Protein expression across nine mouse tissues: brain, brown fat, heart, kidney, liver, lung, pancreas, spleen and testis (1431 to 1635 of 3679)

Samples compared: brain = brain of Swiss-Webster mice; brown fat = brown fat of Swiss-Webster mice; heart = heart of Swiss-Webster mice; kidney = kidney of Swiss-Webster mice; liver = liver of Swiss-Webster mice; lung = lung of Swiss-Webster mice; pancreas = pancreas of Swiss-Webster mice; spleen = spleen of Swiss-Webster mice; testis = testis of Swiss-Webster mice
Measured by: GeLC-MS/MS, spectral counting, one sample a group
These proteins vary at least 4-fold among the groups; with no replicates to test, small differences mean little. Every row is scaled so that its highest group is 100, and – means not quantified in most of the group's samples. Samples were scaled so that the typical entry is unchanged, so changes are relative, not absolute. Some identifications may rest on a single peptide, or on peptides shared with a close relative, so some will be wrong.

gene_name,protein,brain,brown fat,heart,kidney,liver,lung,pancreas,spleen,testis
Plcg1,"1-phosphatidylinositol 4,5-bisphosphate phosphodiesterase gamma-1",64,65,87,21,24,100,7,18,10
Clic5,Chloride intracellular channel protein 5,–,25,35,27,–,100,–,9,–
Tmem2,Transmembrane protein 2,9,4,3,27,9,100,–,20,2
Ugt2b34,"UDP glucuronosyltransferase 2 family, polypeptide B34",–,–,–,–,100,–,3,–,–
Hnrnpul1,Heterogeneous nuclear ribonucleoprotein U-like protein 1,12,40,15,6,10,44,30,83,100
Setx,Probable helicase senataxin,–,4,–,–,2,–,–,2,100
Nup188,Nucleoporin NUP188,5,–,–,13,–,4,3,20,100
Bod1l,Biorientation of chromosomes in cell division protein 1-like 1,32,–,9,2,–,14,3,42,100
Ctps,CTP synthase 1,37,7,18,36,14,38,37,55,100
Lifr,Leukemia inhibitory factor receptor,2,63,100,13,41,65,7,7,10
Fam162a,Protein FAM162A,46,85,100,66,58,34,33,7,53
Cdh2,Cadherin-2,53,22,100,4,69,14,–,2,33
Mon2,Protein MON2 homolog,65,15,29,53,12,47,100,33,84
0610011F06Rik,UPF0585 protein C16orf13 homolog,23,15,9,76,98,18,100,20,14
Cmbl,Carboxymethylenebutenolidase homolog,28,33,68,100,99,20,–,9,10
Abhd14b,Putative protein-lysine deacylase ABHD14B,9,33,33,100,77,39,37,4,8
Ptprf,Receptor-type tyrosine-protein phosphatase F,51,–,–,100,41,61,3,–,2
Usp15,Ubiquitin carboxyl-terminal hydrolase 15,72,44,92,28,67,49,33,100,14
Coro7,Coronin-7,70,74,35,70,77,71,33,100,12
Hmgb2,High mobility group protein B2,49,22,44,43,36,63,40,100,86
Ndufa7,NADH dehydrogenase [ubiquinone] 1 alpha subcomplex subunit 7,21,100,80,51,24,6,20,6,10
Cbr4,3-oxoacyl-[acyl-carrier-protein] reductase,28,100,77,47,63,16,3,9,19
Cox6a1,"Cytochrome c oxidase subunit 6A1, mitochondrial",23,100,27,38,36,14,20,11,39
Clpx,"ATP-dependent clpX-like chaperone, mitochondrial",5,100,44,32,56,4,30,15,25
Grpel1,"GrpE protein homolog 1, mitochondrial",53,100,89,62,70,12,27,17,23
Add2,Beta-adducin,100,–,–,–,–,–,–,6,–
Lyst,Lysosomal-trafficking regulator,100,4,–,2,12,12,–,30,29
Plcb3,"1-phosphatidylinositol 4,5-bisphosphate phosphodiesterase beta-3",21,78,30,6,10,100,30,28,4
Fmo3,Flavin-containing monooxygenase 3,–,–,–,–,100,12,–,–,–
Cald1,caldesmon 1,9,11,21,84,100,86,10,84,56
Dhrs4,Dehydrogenase/reductase SDR family member 4,7,86,99,69,100,2,24,6,6
Gpt,Alanine aminotransferase 1,9,67,42,2,100,14,31,–,2
Ccbl1,Kynurenine--oxoglutarate transaminase 1,7,7,39,41,100,6,37,–,17
Pafah1b1,Platelet-activating factor acetylhydrolase IB subunit beta,89,11,66,41,10,50,31,68,100
Mycbp2,E3 ubiquitin-protein ligase MYCBP2,59,19,12,2,2,6,20,85,100
Ldhal6b,L-lactate dehydrogenase,–,8,9,–,2,2,3,2,100
Sae1,SUMO-activating enzyme subunit 1,56,26,21,35,24,64,48,62,100
Lancl1,Glutathione S-transferase LANCL1,80,4,3,15,15,29,14,17,100
Hemgn,Hemogen,–,–,–,–,–,–,–,100,2
Fubp1,Far upstream element-binding protein 1,43,83,33,33,25,58,31,100,50
Hmbs,Porphobilinogen deaminase,–,11,12,9,12,17,7,100,25
Lasp1,LIM and SH3 domain protein 1,85,23,3,100,57,79,14,40,36
Coq3,"Ubiquinone biosynthesis O-methyltransferase, mitochondrial",5,64,100,15,27,2,7,4,11
Acot1,Acyl-coenzyme A thioesterase 1,12,76,100,85,40,44,17,28,8
Dag1,Dystroglycan 1,21,64,100,31,12,87,38,13,4
Nt5c3,Cytosolic 5'-nucleotidase 3,21,8,100,31,22,21,17,51,23
Stat3,Signal transducer and activator of transcription 3,14,27,100,31,57,96,52,99,50
Gm8394,similar to zeta proteasome chain,97,23,100,55,96,62,52,42,46
Coq6,"Ubiquinone biosynthesis monooxygenase COQ6, mitochondrial",–,80,100,17,15,–,7,4,6
Tmem38a,Trimeric intracellular cation channel type A,10,–,100,–,–,–,–,–,–
Rras,Ras-related protein R-Ras,10,38,39,13,10,100,3,4,6
Ralb,Ras-related protein Ral-B,95,61,73,70,32,100,17,15,50
Hras1,,100,42,30,48,45,48,17,29,21
B230339M05Rik,Novel protein,100,30,33,9,–,19,31,27,82
Mapre1,Microtubule-associated protein RP/EB family member 1,100,23,79,42,22,81,69,78,67
Clip2,CAP-Gly domain-containing linker protein 2,100,8,6,15,2,63,21,2,–
Fahd2a,"Oxaloacetate tautomerase Fahd2a, mitochondrial",100,87,79,96,45,15,10,–,36
Ppm1e,Protein phosphatase 1E,100,–,3,–,–,–,–,2,–
Rpl26,Large ribosomal subunit protein uL24,12,27,24,44,67,25,100,65,30
Ccbl2,Kynurenine--oxoglutarate transaminase 3,5,72,21,72,92,–,100,6,21
LOC100047658,Eukaryotic translation initiation factor 5,29,46,30,18,22,29,100,69,59
Piwil2,Piwi-like protein 2,–,–,–,–,5,2,17,–,100
Lrrc50,Leucine-rich repeat-containing protein 50,–,4,–,–,–,–,–,–,100
Sar1b,Small COPII coat GTPase SAR1B,46,42,37,53,100,21,66,27,43
Pdia5,Protein disulfide-isomerase A5,–,12,–,15,100,36,63,19,87
Cyb5,Cytochrome b5,31,65,37,62,100,36,70,13,55
Mov10,Putative helicase MOV-10,–,–,9,20,100,8,–,15,19
Mup2,Major urinary protein 2,–,4,–,46,100,6,3,–,2
Cyp2d22,"Cytochrome P450, family 2, subfamily d, polypeptide 22",10,19,–,11,100,19,–,–,4
Mical1,[F-actin]-monooxygenase MICAL1,14,–,34,4,–,72,3,100,2
G3bp1,Ras GTPase-activating protein-binding protein 1,7,42,9,35,30,42,31,100,26
C030006K11Rik,UPF0598 protein C8orf82 homolog,7,100,37,24,25,4,10,13,15
Nlrx1,NLR family member X1,7,100,46,20,23,27,3,23,4
Acox3,Peroxisomal acyl-coenzyme A oxidase 3,2,12,19,100,23,17,3,17,4
Nit1,Deaminated glutathione amidase,31,42,28,100,73,23,7,27,39
Postn,Periostin,–,85,12,7,–,100,4,–,2
Kank2,KN motif and ankyrin repeat domain-containing protein 2,–,8,–,–,18,100,–,12,4
Ptgfrn,Prostaglandin F2 receptor negative regulator,5,8,34,9,3,100,18,–,2
Sorl1,Sortilin-related receptor,100,–,6,38,–,53,–,74,9
Tppp,Tubulin polymerization-promoting protein,100,31,19,–,–,30,–,2,2
Hdhd2,Haloacid dehalogenase-like hydrolase domain-containing protein 2,100,58,68,38,20,32,25,27,35
2610204M08Rik,Inverted formin-2,100,8,9,–,10,41,–,14,–
Rab6,Ras-related protein Rab-6A,100,19,50,49,43,71,35,25,65
Vapb,Vesicle-associated membrane protein-associated protein B,100,54,75,49,33,49,25,29,43
Calu,Calumenin,20,59,100,61,74,73,42,53,54
Apobec2,C->U-editing enzyme APOBEC-2,–,23,100,–,–,49,–,–,–
Endog,"Endonuclease G, mitochondrial",25,47,100,23,36,–,–,4,–
Ndufs6,"NADH dehydrogenase [ubiquinone] iron-sulfur protein 6, mitochondrial",12,90,100,41,18,9,39,8,33
Elmo1,Engulfment and cell motility protein 1,25,8,9,–,–,45,–,100,15
Ddx21,Nucleolar RNA helicase 2,–,8,–,2,8,15,60,100,9
Chi3l3,Chitinase-3-like protein 3,–,–,–,25,3,95,–,100,–
Dock11,Dedicator of cytokinesis protein 11,–,–,–,–,–,4,7,100,2
Dync1li2,Cytoplasmic dynein 1 light intermediate chain 2,49,16,22,11,5,69,28,14,100
Gne,Bifunctional UDP-N-acetylglucosamine 2-epimerase/N-acetylmannosamine kinase,–,–,–,11,100,9,–,16,4
Cope,Coatomer subunit epsilon,22,47,44,43,62,56,100,45,39
Eif3g,Eukaryotic translation initiation factor 3 subunit G,22,16,19,27,31,20,100,91,77
Sdccag1,Serologically defined colon cancer antigen 1 homolog,17,8,19,2,13,22,100,16,37
Metap2,Methionine aminopeptidase 2,17,20,19,14,8,43,100,81,39
Sec61a1,Protein transport protein Sec61 subunit alpha isoform 1,2,4,9,11,33,20,100,20,11
Lrrc47,Leucine-rich repeat-containing protein 47,42,4,19,39,21,26,100,45,48
Zw10,Centromere/kinetochore protein zw10 homolog,5,4,16,11,26,15,100,43,42
Clptm1,Putative lipid scramblase CLPTM1,57,63,54,100,67,24,21,45,37
Dab2,Disabled homolog 2,2,4,9,100,10,20,4,2,9
Akap13,A-kinase anchor protein 13,–,–,9,5,5,100,7,28,26
Ece1,Endothelin-converting enzyme 1,–,–,6,14,85,100,7,–,–
Car8,Carbonic anhydrase-related protein,100,–,–,–,16,26,–,–,–
Dclk1,Serine/threonine-protein kinase DCLK1,100,–,–,–,–,–,–,16,–
Trim2,Tripartite motif-containing protein 2,100,–,–,5,–,–,–,–,–
Impa1,Inositol monophosphatase 1,100,36,54,32,23,64,47,46,40
Fat2,Protocadherin Fat 2,100,–,–,–,–,2,–,–,–
Ntrk2,BDNF/NT-3 growth factors receptor,100,–,–,–,–,2,–,–,–
Txnl1,Thioredoxin-like protein 1,100,16,77,37,94,46,47,72,66
Sdk2,Protein sidekick-2,100,–,–,2,–,–,–,10,9
Stxbp5l,Syntaxin-binding protein 5-like,100,–,–,–,3,–,–,–,–
Impdh2,Inosine-5'-monophosphate dehydrogenase 2,13,8,19,14,3,22,36,100,78
Rcc2,Protein RCC2,15,–,3,5,3,31,51,100,67
Rhog,Rho-related GTP-binding protein RhoG,58,28,42,30,42,81,18,100,31
Raver1,Ribonucleoprotein PTB-binding 1,5,–,–,9,–,13,–,100,51
Gnas,Guanine nucleotide-binding protein G(s) subunit alpha isoforms short,50,100,45,55,10,53,62,44,11
Gm3244,NADH dehydrogenase [ubiquinone] 1 beta subcomplex subunit 4,23,100,86,55,34,20,47,8,47
Aars2,"Alanine--tRNA ligase, mitochondrial",3,100,42,28,31,–,–,4,16
Serpina3c,Serine protease inhibitor A3C,5,100,83,46,60,68,29,32,40
Pvalb,Parvalbumin alpha,53,100,–,28,3,2,–,–,–
Thada,tRNA (32-2'-O)-methyltransferase regulator THADA,5,4,3,18,–,26,76,62,100
Top2a,DNA topoisomerase 2-alpha,3,8,3,5,3,4,4,54,100
Eftud2,116 kDa U5 small nuclear ribonucleoprotein component,15,16,38,51,50,48,94,96,100
Slc25a31,ADP/ATP translocase 4,–,–,19,–,–,–,–,–,100
Dip2c,DIP2 disco-interacting protein 2 homolog C,94,–,100,7,3,18,4,2,–
Ppif,"Peptidyl-prolyl cis-trans isomerase F, mitochondrial",20,60,100,46,60,9,33,24,18
Abcc9,ATP-binding cassette sub-family C member 9,–,8,100,–,–,–,–,2,–
Hccs,Holocytochrome c-type synthase,30,28,100,14,13,4,–,12,20
Acad11,Acyl-CoA dehydrogenase family member 11,–,85,6,49,100,–,4,–,–
Rdx,Radixin,46,24,29,100,66,75,44,71,45
Col18a1,Collagen alpha-1(XVIII) chain,–,8,19,100,18,29,7,2,20
Dennd4c,DENN domain-containing protein 4C,13,48,68,2,18,100,66,16,63
Ppl,Periplakin,–,–,–,33,3,100,7,2,–
Smc3,Structural maintenance of chromosomes protein 3,15,45,10,30,21,34,55,100,32
Ttll12,Tubulin--tyrosine ligase-like protein 12,82,33,13,54,40,69,70,100,72
Mela,Envelope protein,–,12,29,9,3,13,7,100,9
Eml4,Echinoderm microtubule-associated protein-like 4,28,12,26,19,58,54,26,100,38
Gmppa,Mannose-1-phosphate guanylyltransferase regulatory subunit alpha,5,12,16,16,13,20,100,27,27
Tmed3,Transmembrane emp24 domain-containing protein 3,3,4,3,5,8,27,100,14,20
Rpl22l1,Ribosomal protein eL22-like 1,15,8,–,19,51,16,100,25,5
Fkbp15,FK506-binding protein 15,28,37,29,31,35,85,100,84,11
Sntb1,Beta-1-syntrophin,–,8,7,5,27,9,100,–,–
Gm4963,similar to ribosomal protein S25,13,45,13,28,35,29,100,27,23
Cst3,Cystatin-C,100,12,23,33,8,18,26,6,18
Tiprl,TIP41-like protein,100,41,33,16,19,38,7,43,32
Napg,Gamma-soluble NSF attachment protein,100,–,16,24,16,25,30,20,30
Camsap1l1,calmodulin regulated spectrin-associated protein 1-like 1,100,–,–,–,–,4,–,2,2
Camk2d,Calcium/calmodulin-dependent protein kinase type II subunit delta,100,41,88,19,3,31,15,47,16
Tsc2,Tuberin,100,8,26,5,5,16,33,29,66
Lypla2,Acyl-protein thioesterase 2,100,20,13,26,51,27,15,51,14
Sept8,Septin-8,100,29,29,5,3,61,15,51,11
Rasa1,RAS p21 protein activator 1,51,20,46,16,19,47,26,27,100
Gstm7,Glutathione S-transferase Mu 7,10,–,46,7,72,9,19,–,100
Sf3a1,Splicing factor 3A subunit 1,10,16,16,7,21,16,15,53,100
Cnn1,Calponin-1,–,–,7,–,–,100,–,17,14
Lrrc16a,Leucine-rich repeat-containing protein 16A,26,–,–,52,–,100,22,–,28
Ak3l1,"Adenylate kinase isoenzyme 4, mitochondrial",65,–,43,100,51,–,–,–,2
Nqo2,Ribosyldihydronicotinamide dehydrogenase [quinone],8,29,56,48,100,48,4,12,14
Polr2a,DNA-directed RNA polymerase II subunit RPB1,5,4,7,26,5,23,8,100,99
Slc2a4,"Solute carrier family 2, facilitated glucose transporter member 4",–,100,63,2,8,2,4,–,2
Mlycd,"Malonyl-CoA decarboxylase, mitochondrial",8,100,97,31,49,7,42,8,9
Nln,"Neurolysin, mitochondrial",44,100,47,62,49,21,11,25,44
Vars2,"Valine--tRNA ligase, mitochondrial",24,100,50,14,27,2,–,4,5
Ndufs7,"NADH dehydrogenase [ubiquinone] iron-sulfur protein 7, mitochondrial",18,100,93,65,54,16,23,19,7
2310005E10Rik,"aldo-keto reductase family 1, member B10",39,88,100,53,14,48,4,25,46
Asph,Aspartyl/asparaginyl beta-hydroxylase,3,63,100,34,62,46,30,35,19
Tdrd7,Tudor domain-containing protein 7,3,–,–,–,3,12,–,–,100
Prosc,Proline synthetase co-transcribed bacterial homolog protein,100,55,77,89,68,35,23,23,23
Crk,Adapter molecule crk,100,29,67,65,38,90,53,19,26
Sh3glb2,Endophilin-B2,100,21,17,–,–,5,4,11,7
Cask,Peripheral plasma membrane protein CASK,100,29,3,10,–,28,38,–,–
Dctn2,Dynactin subunit 2,100,63,50,56,16,81,42,61,70
Crym,Ketimine reductase mu-crystallin,100,–,3,41,8,23,4,8,–
Atp6v0d1,V-type proton ATPase subunit d 1,100,4,30,65,22,32,23,36,26
Tubb2a,Tubulin beta-2A chain,100,13,20,17,27,16,4,8,2
Mfap4,Microfibril-associated glycoprotein 4,–,–,14,2,–,100,–,4,9
Alpl,"Alkaline phosphatase, tissue-nonspecific isozyme",–,13,–,100,3,–,–,2,9
Iah1,Isoamyl acetate-hydrolyzing esterase 1 homolog,21,34,27,100,99,54,92,32,31
5730469M10Rik,Uncharacterized protein C10orf58 homolog,56,80,17,100,75,23,15,36,87
Cdk5rap3,CDK5 regulatory subunit-associated protein 3,8,21,3,10,44,28,100,15,40
Eif3k,Eukaryotic translation initiation factor 3 subunit K,24,34,24,24,41,30,100,70,40
Dock5,Dedicator of cytokinesis protein 5,8,4,–,71,–,19,100,49,24
Ppic,Peptidyl-prolyl cis-trans isomerase C,5,42,51,59,47,75,100,49,26
Eif2b5,Translation initiation factor eIF2B subunit epsilon,21,38,17,27,50,19,100,57,64
Epcam,Epithelial cell adhesion molecule,–,–,–,37,–,23,100,–,5
Flii,Protein flightless-1 homolog,–,21,–,32,14,79,100,83,9
Ampd2,AMP deaminase 2,53,30,–,7,17,7,100,23,2
Hnrnpul2,Heterogeneous nuclear ribonucleoprotein U-like protein 2,16,55,3,15,6,82,62,100,5
Tcof1,Treacle protein,–,4,–,–,6,7,4,100,26
Ppm1g,Protein phosphatase 1G,5,21,10,20,19,33,19,100,87
Ces1,Liver carboxylesterase 1,–,4,–,5,100,2,–,–,–
Nipsnap3a,Protein NipSnap homolog 3A,67,26,24,34,100,35,4,21,31
Lonp2,"Lon protease homolog 2, peroxisomal",–,34,7,32,100,7,–,6,19
Mdc1,Mediator of DNA damage checkpoint protein 1,–,–,–,–,–,–,4,9,100
Supt6h,Transcription elongation factor SPT6,8,13,–,67,6,31,23,71,100
Cpne6,Copine-6,100,4,–,2,6,–,4,2,2
Rufy3,Protein RUFY3,100,–,–,7,6,–,–,–,10
Sparcl1,SPARC-like protein 1,100,13,31,–,–,24,–,–,–
App,Amyloid-beta precursor protein,100,4,3,2,–,57,4,–,5
Pip5k1c,Phosphatidylinositol 4-phosphate 5-kinase type-1 gamma,100,–,–,–,–,5,–,4,–
Arl8a,ADP-ribosylation factor-like protein 8A,100,34,41,62,67,62,20,71,57
Arhgef2,Rho guanine nucleotide exchange factor 2,100,17,34,7,–,83,16,50,29